## Protein levels in human prefrontal cortex across young adults, older adults and Parkinson's disease

Prefrontal cortex grey matter (Brodmann area 9) from post-mortem brains of men was compared across three groups: under 60 without neurological disease, over 60 without neurological disease, and over 60 with Parkinson's disease. Proteins were digested directly on tissue sections and quantified by label-free mass spectrometry. Parkinson's disease mainly destroys dopaminergic neurons of the midbrain, but its pathology spreads to cortex as it progresses.

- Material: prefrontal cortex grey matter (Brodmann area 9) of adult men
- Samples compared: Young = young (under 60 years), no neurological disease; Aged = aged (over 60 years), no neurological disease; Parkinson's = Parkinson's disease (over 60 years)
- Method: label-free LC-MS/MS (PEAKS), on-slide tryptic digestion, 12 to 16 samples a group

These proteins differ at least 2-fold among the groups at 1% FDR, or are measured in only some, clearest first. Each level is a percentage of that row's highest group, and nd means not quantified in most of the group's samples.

Gene,Protein id,Protein,Young,Aged,Parkinson's
HSPB1,P04792,Heat shock protein beta-1,17,48,100
SERPINA1,P01009,Alpha-1-antitrypsin,4,16,100
GLO1,Q04760,Lactoylglutathione lyase,100,5,19
RAN,P62826,GTP-binding nuclear protein Ran,100,12,26
HP,P00738,Haptoglobin,11,20,100
GFAP,P14136,Glial fibrillary acidic protein,22,65,100
CLU,P10909,Clusterin,38,62,100
VIM,P08670,Vimentin,31,61,100
AQP4,P55087,Aquaporin-4,36,78,100
GJA1,P17302,Gap junction alpha-1 protein,46,83,100
PLEC,Q15149,Plectin,44,68,100
GRIA3,P42263,Glutamate receptor 3,91,100,31
MAOB,P27338,Amine oxidase [flavin-containing] B,48,60,100
EPHX1,P07099,Epoxide hydrolase 1,45,59,100
MAP2,P11137,Microtubule-associated protein 2,100,77,37
IGSF21,Q96ID5,Immunoglobulin superfamily member 21,100,57,35
LRRC47,Q8N1G4,Leucine-rich repeat-containing protein 47,88,100,34
IGKC,P01834,Immunoglobulin kappa constant,36,45,100
LRPPRC,P42704,"Leucine-rich PPR motif-containing protein, mitochondrial",100,78,37
TMT1A,Q9H8H3,Thiol S-methyltransferase TMT1A,39,100,93
SYT12,Q8IV01,Synaptotagmin-12,100,71,36
HBA1,P69905,Hemoglobin subunit alpha,53,46,100

Astrocyte proteins such as GFAP, vimentin, aquaporin-4, connexin-43 (GJA1), clusterin and HSPB1 rise from young to old and peak in Parkinson's disease, a pattern typical of reactive astrogliosis. Blood proteins (alpha-1-antitrypsin, haptoglobin, immunoglobulin kappa, hemoglobin alpha) are also highest in Parkinson's disease, which may reflect differing blood content or barrier leakage in post-mortem tissue rather than brain cell changes. The disease group differs from controls in medication and terminal illness as well as in diagnosis.